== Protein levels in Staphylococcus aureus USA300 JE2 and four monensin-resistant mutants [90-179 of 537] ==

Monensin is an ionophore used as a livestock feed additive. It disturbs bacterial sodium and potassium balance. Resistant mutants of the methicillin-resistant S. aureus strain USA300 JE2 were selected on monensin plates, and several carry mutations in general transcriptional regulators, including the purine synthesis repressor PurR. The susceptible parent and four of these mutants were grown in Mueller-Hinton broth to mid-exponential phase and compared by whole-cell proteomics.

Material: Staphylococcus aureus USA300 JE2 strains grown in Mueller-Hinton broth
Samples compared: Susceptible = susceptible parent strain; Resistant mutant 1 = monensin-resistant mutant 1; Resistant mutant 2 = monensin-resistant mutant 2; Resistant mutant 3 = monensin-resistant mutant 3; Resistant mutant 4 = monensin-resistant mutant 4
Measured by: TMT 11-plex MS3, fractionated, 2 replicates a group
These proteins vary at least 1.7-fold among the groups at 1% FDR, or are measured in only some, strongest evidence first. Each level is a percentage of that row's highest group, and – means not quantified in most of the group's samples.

{"gene": "SAOUHSC_02908", "description": "Probable ketoamine kinase SAOUHSC_02908", "Susceptible": 100, "Resistant mutant 1": 87, "Resistant mutant 2": 25, "Resistant mutant 3": 89, "Resistant mutant 4": 23}
{"gene": "asp3", "description": "Accessory Sec system protein Asp3", "Susceptible": 100, "Resistant mutant 1": 61, "Resistant mutant 2": 22, "Resistant mutant 3": 28, "Resistant mutant 4": 31}
{"gene": "essE", "description": "Type VII secretion system protein EsaE", "Susceptible": 73, "Resistant mutant 1": 57, "Resistant mutant 2": 23, "Resistant mutant 3": 100, "Resistant mutant 4": 27}
{"gene": "nikD", "description": "Nickel import system ATP-binding protein NikD", "Susceptible": 100, "Resistant mutant 1": 73, "Resistant mutant 2": 24, "Resistant mutant 3": 46, "Resistant mutant 4": 39}
{"gene": "purD", "description": "Phosphoribosylamine--glycine ligase", "Susceptible": 24, "Resistant mutant 1": 100, "Resistant mutant 2": 52, "Resistant mutant 3": 50, "Resistant mutant 4": 51}
{"gene": "pxpA", "description": "5-oxoprolinase subunit A", "Susceptible": 80, "Resistant mutant 1": 100, "Resistant mutant 2": 35, "Resistant mutant 3": 55, "Resistant mutant 4": 22}
{"gene": "ldh2", "description": "L-lactate dehydrogenase 2", "Susceptible": 24, "Resistant mutant 1": 27, "Resistant mutant 2": 49, "Resistant mutant 3": 43, "Resistant mutant 4": 100}
{"gene": "SAOUHSC_00121", "description": "Capsular polysaccharide synthesis enzyme O-acetyl transferase Cap5H, putative", "Susceptible": 100, "Resistant mutant 1": 50, "Resistant mutant 2": 19, "Resistant mutant 3": 19, "Resistant mutant 4": 38}
{"gene": "ureF", "description": "Urease accessory protein UreF", "Susceptible": 100, "Resistant mutant 1": 71, "Resistant mutant 2": 23, "Resistant mutant 3": 30, "Resistant mutant 4": 23}
{"gene": "SAOUHSC_00197", "description": "Glutaryl-CoA dehydrogenase", "Susceptible": 100, "Resistant mutant 1": 19, "Resistant mutant 2": 17, "Resistant mutant 3": 22, "Resistant mutant 4": 22}
{"gene": "pstS", "description": "Phosphate-binding protein PstS", "Susceptible": 100, "Resistant mutant 1": 74, "Resistant mutant 2": 31, "Resistant mutant 3": 54, "Resistant mutant 4": 22}
{"gene": "purN", "description": "Phosphoribosylglycinamide formyltransferase", "Susceptible": 24, "Resistant mutant 1": 100, "Resistant mutant 2": 59, "Resistant mutant 3": 59, "Resistant mutant 4": 61}
{"gene": "SAOUHSC_02161", "description": "MHC class II analog protein", "Susceptible": 21, "Resistant mutant 1": 20, "Resistant mutant 2": 17, "Resistant mutant 3": 30, "Resistant mutant 4": 100}
{"gene": "argF", "description": "Ornithine carbamoyltransferase", "Susceptible": 29, "Resistant mutant 1": 25, "Resistant mutant 2": 34, "Resistant mutant 3": 100, "Resistant mutant 4": 71}
{"gene": "sbnB", "description": "N-((2S)-2-amino-2-carboxyethyl)-L-glutamate dehydrogenase", "Susceptible": 21, "Resistant mutant 1": 21, "Resistant mutant 2": 65, "Resistant mutant 3": 26, "Resistant mutant 4": 100}
{"gene": "arcC2", "description": "Carbamate kinase 2", "Susceptible": 26, "Resistant mutant 1": 25, "Resistant mutant 2": 24, "Resistant mutant 3": 100, "Resistant mutant 4": 51}
{"gene": "SAOUHSC_01180", "description": "Lipoprotein", "Susceptible": 69, "Resistant mutant 1": 100, "Resistant mutant 2": 49, "Resistant mutant 3": 24, "Resistant mutant 4": 51}
{"gene": "SAOUHSC_02138", "description": "Pectate_lyase_3 domain-containing protein", "Susceptible": 97, "Resistant mutant 1": 64, "Resistant mutant 2": 24, "Resistant mutant 3": 100, "Resistant mutant 4": 21}
{"gene": "SAOUHSC_00845", "description": "UPF0337 protein SAOUHSC_00845", "Susceptible": 100, "Resistant mutant 1": 75, "Resistant mutant 2": 25, "Resistant mutant 3": 54, "Resistant mutant 4": 20}
{"gene": "SAOUHSC_00309", "description": "3Beta_HSD domain-containing protein", "Susceptible": 81, "Resistant mutant 1": 80, "Resistant mutant 2": 25, "Resistant mutant 3": 100, "Resistant mutant 4": 26}
{"gene": "sspB", "description": "Staphopain B", "Susceptible": 62, "Resistant mutant 1": 100, "Resistant mutant 2": 23, "Resistant mutant 3": 48, "Resistant mutant 4": 25}
{"gene": "lacD", "description": "Tagatose 1,6-diphosphate aldolase", "Susceptible": 67, "Resistant mutant 1": 38, "Resistant mutant 2": 21, "Resistant mutant 3": 52, "Resistant mutant 4": 100}
{"gene": "guaC", "description": "GMP reductase", "Susceptible": 27, "Resistant mutant 1": 62, "Resistant mutant 2": 100, "Resistant mutant 3": 98, "Resistant mutant 4": 92}
{"gene": "SAOUHSC_00467", "description": "Pur operon repressor", "Susceptible": 100, "Resistant mutant 1": 27, "Resistant mutant 2": 77, "Resistant mutant 3": 62, "Resistant mutant 4": 77}
{"gene": "xpt", "description": "Xanthine phosphoribosyltransferase", "Susceptible": 100, "Resistant mutant 1": 53, "Resistant mutant 2": 49, "Resistant mutant 3": 26, "Resistant mutant 4": 50}
{"gene": "purM", "description": "Phosphoribosylformylglycinamidine cyclo-ligase", "Susceptible": 25, "Resistant mutant 1": 100, "Resistant mutant 2": 55, "Resistant mutant 3": 49, "Resistant mutant 4": 58}
{"gene": "SAOUHSC_00144", "description": "Acyl-CoA synthetase", "Susceptible": 76, "Resistant mutant 1": 100, "Resistant mutant 2": 25, "Resistant mutant 3": 78, "Resistant mutant 4": 42}
{"gene": "SAOUHSC_02097", "description": "YihY/virulence factor BrkB family protein", "Susceptible": 100, "Resistant mutant 1": 66, "Resistant mutant 2": 21, "Resistant mutant 3": 89, "Resistant mutant 4": 21}
{"gene": "SAOUHSC_00176", "description": "Maltodextrin-binding protein", "Susceptible": 22, "Resistant mutant 1": 41, "Resistant mutant 2": 100, "Resistant mutant 3": 26, "Resistant mutant 4": 46}
{"gene": "cntA", "description": "Metal-staphylopine-binding protein CntA", "Susceptible": 27, "Resistant mutant 1": 34, "Resistant mutant 2": 100, "Resistant mutant 3": 46, "Resistant mutant 4": 100}
{"gene": "trpB", "description": "Tryptophan synthase beta chain", "Susceptible": 100, "Resistant mutant 1": 39, "Resistant mutant 2": 68, "Resistant mutant 3": 28, "Resistant mutant 4": 30}
{"gene": "metN1", "description": "Methionine import ATP-binding protein MetN 1", "Susceptible": 100, "Resistant mutant 1": 58, "Resistant mutant 2": 35, "Resistant mutant 3": 29, "Resistant mutant 4": 28}
{"gene": "agrB", "description": "Accessory gene regulator protein B", "Susceptible": 100, "Resistant mutant 1": 81, "Resistant mutant 2": 39, "Resistant mutant 3": 28, "Resistant mutant 4": 59}
{"gene": "SAOUHSC_00196", "description": "6-phosphogluconate dehydrogenase, decarboxylating", "Susceptible": 100, "Resistant mutant 1": 25, "Resistant mutant 2": 24, "Resistant mutant 3": 29, "Resistant mutant 4": 30}
{"gene": "SAOUHSC_00122", "description": "Capsular polysaccharide biosynthesis protein Cap5I, putative", "Susceptible": 100, "Resistant mutant 1": 55, "Resistant mutant 2": 28, "Resistant mutant 3": 28, "Resistant mutant 4": 47}
{"gene": "lacG", "description": "6-phospho-beta-galactosidase", "Susceptible": 62, "Resistant mutant 1": 40, "Resistant mutant 2": 24, "Resistant mutant 3": 48, "Resistant mutant 4": 100}
{"gene": "SAOUHSC_00086", "description": "Acetoin(diacetyl) reductase", "Susceptible": 55, "Resistant mutant 1": 43, "Resistant mutant 2": 28, "Resistant mutant 3": 100, "Resistant mutant 4": 63}
{"gene": "purB", "description": "Adenylosuccinate lyase", "Susceptible": 29, "Resistant mutant 1": 100, "Resistant mutant 2": 53, "Resistant mutant 3": 65, "Resistant mutant 4": 57}
{"gene": "SAOUHSC_00123", "description": "Capsular polysaccharide biosynthesis protein Cap5J, putative", "Susceptible": 100, "Resistant mutant 1": 52, "Resistant mutant 2": 31, "Resistant mutant 3": 29, "Resistant mutant 4": 50}
{"gene": "SAOUHSC_00178", "description": "Maltose ABC transporter, permease protein", "Susceptible": 21, "Resistant mutant 1": 40, "Resistant mutant 2": 100, "Resistant mutant 3": 24, "Resistant mutant 4": 43}
{"gene": "SAOUHSC_00294", "description": "Na+/proline symporter", "Susceptible": 25, "Resistant mutant 1": 45, "Resistant mutant 2": 100, "Resistant mutant 3": 86, "Resistant mutant 4": 88}
{"gene": "SAOUHSC_02402", "description": "Mannitol-specific phosphotransferase enzyme IIA component", "Susceptible": 80, "Resistant mutant 1": 72, "Resistant mutant 2": 47, "Resistant mutant 3": 100, "Resistant mutant 4": 23}
{"gene": "ilvC", "description": "Ketol-acid reductoisomerase (NADP(+))", "Susceptible": 100, "Resistant mutant 1": 46, "Resistant mutant 2": 30, "Resistant mutant 3": 28, "Resistant mutant 4": 28}
{"gene": "ureB", "description": "Urease subunit beta", "Susceptible": 100, "Resistant mutant 1": 83, "Resistant mutant 2": 32, "Resistant mutant 3": 30, "Resistant mutant 4": 28}
{"gene": "SAOUHSC_02682", "description": "uroporphyrinogen-III C-methyltransferase", "Susceptible": 27, "Resistant mutant 1": 35, "Resistant mutant 2": 100, "Resistant mutant 3": 44, "Resistant mutant 4": 38}
{"gene": "SAOUHSC_02899", "description": "Amidohydro-rel domain-containing protein", "Susceptible": 99, "Resistant mutant 1": 84, "Resistant mutant 2": 30, "Resistant mutant 3": 100, "Resistant mutant 4": 30}
{"gene": "SAOUHSC_02525", "description": "Efflux RND transporter permease subunit", "Susceptible": 100, "Resistant mutant 1": 70, "Resistant mutant 2": 34, "Resistant mutant 3": 51, "Resistant mutant 4": 30}
{"gene": "SAOUHSC_00175", "description": "Multiple sugar-binding transport ATP-binding protein, putative", "Susceptible": 24, "Resistant mutant 1": 43, "Resistant mutant 2": 100, "Resistant mutant 3": 27, "Resistant mutant 4": 46}
{"gene": "SAOUHSC_02930", "description": "Signal transduction protein TRAP", "Susceptible": 65, "Resistant mutant 1": 59, "Resistant mutant 2": 28, "Resistant mutant 3": 100, "Resistant mutant 4": 28}
{"gene": "SAOUHSC_00195", "description": "Acetoacetyl-CoA thiolase", "Susceptible": 100, "Resistant mutant 1": 31, "Resistant mutant 2": 27, "Resistant mutant 3": 29, "Resistant mutant 4": 31}
{"gene": "SAOUHSC_02320", "description": "Uncharacterized protein", "Susceptible": 100, "Resistant mutant 1": 97, "Resistant mutant 2": 30, "Resistant mutant 3": 64, "Resistant mutant 4": 45}
{"gene": "SAOUHSC_00924", "description": "ABC transmembrane type-1 domain-containing protein", "Susceptible": 100, "Resistant mutant 1": 77, "Resistant mutant 2": 33, "Resistant mutant 3": 40, "Resistant mutant 4": 26}
{"gene": "SAOUHSC_02811", "description": "RelA_SpoT domain-containing protein", "Susceptible": 98, "Resistant mutant 1": 100, "Resistant mutant 2": 33, "Resistant mutant 3": 48, "Resistant mutant 4": 47}
{"gene": "SAOUHSC_00926", "description": "Oligopeptide ABC transporter, ATP-binding protein, putative", "Susceptible": 100, "Resistant mutant 1": 75, "Resistant mutant 2": 35, "Resistant mutant 3": 40, "Resistant mutant 4": 30}
{"gene": "asp1", "description": "Accessory Sec system protein Asp1", "Susceptible": 100, "Resistant mutant 1": 62, "Resistant mutant 2": 29, "Resistant mutant 3": 32, "Resistant mutant 4": 35}
{"gene": "SAOUHSC_01709", "description": "Acetyl-CoA carboxylase, biotin carboxylase, putative", "Susceptible": 75, "Resistant mutant 1": 100, "Resistant mutant 2": 43, "Resistant mutant 3": 62, "Resistant mutant 4": 30}
{"gene": "SAOUHSC_00808", "description": "DUF5067 domain-containing protein", "Susceptible": 75, "Resistant mutant 1": 100, "Resistant mutant 2": 32, "Resistant mutant 3": 30, "Resistant mutant 4": 33}
{"gene": "SAOUHSC_01584", "description": "Uncharacterized protein", "Susceptible": 76, "Resistant mutant 1": 100, "Resistant mutant 2": 60, "Resistant mutant 3": 32, "Resistant mutant 4": 68}
{"gene": "spoVG", "description": "Putative septation protein SpoVG", "Susceptible": 100, "Resistant mutant 1": 66, "Resistant mutant 2": 27, "Resistant mutant 3": 61, "Resistant mutant 4": 26}
{"gene": "SAOUHSC_00713", "description": "Glyco_trans_2-like domain-containing protein", "Susceptible": 76, "Resistant mutant 1": 91, "Resistant mutant 2": 30, "Resistant mutant 3": 100, "Resistant mutant 4": 28}
{"gene": "dapH", "description": "2,3,4,5-tetrahydropyridine-2,6-dicarboxylate N-acetyltransferase", "Susceptible": 100, "Resistant mutant 1": 50, "Resistant mutant 2": 34, "Resistant mutant 3": 40, "Resistant mutant 4": 32}
{"gene": "SAOUHSC_02744", "description": "Amino acid ABC transporter, ATP-binding protein, putative", "Susceptible": 100, "Resistant mutant 1": 64, "Resistant mutant 2": 28, "Resistant mutant 3": 30, "Resistant mutant 4": 27}
{"gene": "SAOUHSC_02282", "description": "Acetolactate synthase", "Susceptible": 100, "Resistant mutant 1": 51, "Resistant mutant 2": 28, "Resistant mutant 3": 31, "Resistant mutant 4": 31}
{"gene": "SAOUHSC_00792", "description": "Epimerase family protein SAOUHSC_00792", "Susceptible": 100, "Resistant mutant 1": 71, "Resistant mutant 2": 37, "Resistant mutant 3": 92, "Resistant mutant 4": 34}
{"gene": "SAOUHSC_01987", "description": "Glucosamine-6-phosphate isomerase", "Susceptible": 100, "Resistant mutant 1": 77, "Resistant mutant 2": 39, "Resistant mutant 3": 62, "Resistant mutant 4": 33}
{"gene": "kdpE", "description": "Transcriptional regulatory protein KdpE", "Susceptible": 100, "Resistant mutant 1": 86, "Resistant mutant 2": 33, "Resistant mutant 3": 60, "Resistant mutant 4": 68}
{"gene": "SAOUHSC_00039", "description": "tRNA-dihydrouridine synthase", "Susceptible": 34, "Resistant mutant 1": 41, "Resistant mutant 2": 70, "Resistant mutant 3": 100, "Resistant mutant 4": 85}
{"gene": "SAOUHSC_01321", "description": "Threonine synthase", "Susceptible": 100, "Resistant mutant 1": 52, "Resistant mutant 2": 33, "Resistant mutant 3": 43, "Resistant mutant 4": 42}
{"gene": "SAOUHSC_01187", "description": "Non-specific serine/threonine protein kinase", "Susceptible": 100, "Resistant mutant 1": 34, "Resistant mutant 2": 94, "Resistant mutant 3": 100, "Resistant mutant 4": 98}
{"gene": "hly", "description": "Alpha-hemolysin", "Susceptible": 26, "Resistant mutant 1": 28, "Resistant mutant 2": 42, "Resistant mutant 3": 26, "Resistant mutant 4": 100}
{"gene": "SAOUHSC_00555", "description": "Hydrolase, haloacid dehalogenase-like", "Susceptible": 34, "Resistant mutant 1": 42, "Resistant mutant 2": 100, "Resistant mutant 3": 50, "Resistant mutant 4": 87}
{"gene": "SAOUHSC_02309", "description": "YdbS-like PH domain-containing protein", "Susceptible": 100, "Resistant mutant 1": 92, "Resistant mutant 2": 32, "Resistant mutant 3": 49, "Resistant mutant 4": 45}
{"gene": "SAOUHSC_02308", "description": "YdbS-like PH domain-containing protein", "Susceptible": 100, "Resistant mutant 1": 89, "Resistant mutant 2": 34, "Resistant mutant 3": 49, "Resistant mutant 4": 44}
{"gene": "mtlD", "description": "Mannitol-1-phosphate 5-dehydrogenase", "Susceptible": 75, "Resistant mutant 1": 63, "Resistant mutant 2": 40, "Resistant mutant 3": 100, "Resistant mutant 4": 29}
{"gene": "hisD", "description": "Histidinol dehydrogenase", "Susceptible": 100, "Resistant mutant 1": 34, "Resistant mutant 2": 34, "Resistant mutant 3": 24, "Resistant mutant 4": 28}
{"gene": "SAOUHSC_00179", "description": "GFO_IDH_MocA domain-containing protein", "Susceptible": 26, "Resistant mutant 1": 39, "Resistant mutant 2": 100, "Resistant mutant 3": 24, "Resistant mutant 4": 39}
{"gene": "SAOUHSC_02374", "description": "Peptidase M20 domain-containing protein 2", "Susceptible": 100, "Resistant mutant 1": 69, "Resistant mutant 2": 34, "Resistant mutant 3": 47, "Resistant mutant 4": 31}
{"gene": "SAOUHSC_00267", "description": "Uncharacterized protein", "Susceptible": 100, "Resistant mutant 1": 99, "Resistant mutant 2": 41, "Resistant mutant 3": 34, "Resistant mutant 4": 54}
{"gene": "sraP", "description": "Serine-rich adhesin for platelets", "Susceptible": 100, "Resistant mutant 1": 84, "Resistant mutant 2": 30, "Resistant mutant 3": 36, "Resistant mutant 4": 32}
{"gene": "SAOUHSC_02769", "description": "D-histidine (S)-2-aminobutanoyltransferase CntL", "Susceptible": 30, "Resistant mutant 1": 34, "Resistant mutant 2": 63, "Resistant mutant 3": 41, "Resistant mutant 4": 100}
{"gene": "sbnF", "description": "2-[(L-alanin-3-ylcarbamoyl)methyl]-3-(2-aminoethylcarbamoyl)-2-hydroxypropanoate synthase", "Susceptible": 34, "Resistant mutant 1": 33, "Resistant mutant 2": 68, "Resistant mutant 3": 43, "Resistant mutant 4": 100}
{"gene": "SAOUHSC_02265", "description": "Accessory gene regulator protein A", "Susceptible": 100, "Resistant mutant 1": 81, "Resistant mutant 2": 49, "Resistant mutant 3": 35, "Resistant mutant 4": 68}
{"gene": "SAOUHSC_00806", "description": "Uncharacterized protein", "Susceptible": 64, "Resistant mutant 1": 100, "Resistant mutant 2": 42, "Resistant mutant 3": 35, "Resistant mutant 4": 35}
{"gene": "SAOUHSC_01854", "description": "Maebl", "Susceptible": 100, "Resistant mutant 1": 70, "Resistant mutant 2": 32, "Resistant mutant 3": 56, "Resistant mutant 4": 28}
{"gene": "SAOUHSC_00127", "description": "Cap5N protein/UDP-glucose 4-epimerase, putative", "Susceptible": 100, "Resistant mutant 1": 65, "Resistant mutant 2": 38, "Resistant mutant 3": 35, "Resistant mutant 4": 52}
{"gene": "SAOUHSC_02129", "description": "Staphostatin_A domain-containing protein", "Susceptible": 35, "Resistant mutant 1": 39, "Resistant mutant 2": 95, "Resistant mutant 3": 42, "Resistant mutant 4": 100}
{"gene": "sbnE", "description": "L-2,3-diaminopropanoate--citrate ligase", "Susceptible": 30, "Resistant mutant 1": 31, "Resistant mutant 2": 69, "Resistant mutant 3": 41, "Resistant mutant 4": 100}
{"gene": "SAOUHSC_02933", "description": "Betaine aldehyde dehydrogenase", "Susceptible": 100, "Resistant mutant 1": 69, "Resistant mutant 2": 37, "Resistant mutant 3": 37, "Resistant mutant 4": 32}
{"gene": "SAOUHSC_00437", "description": "Uncharacterized protein", "Susceptible": 30, "Resistant mutant 1": 55, "Resistant mutant 2": 100, "Resistant mutant 3": 53, "Resistant mutant 4": 61}
{"gene": "SAOUHSC_02815", "description": "MFS domain-containing protein", "Susceptible": 32, "Resistant mutant 1": 48, "Resistant mutant 2": 100, "Resistant mutant 3": 59, "Resistant mutant 4": 60}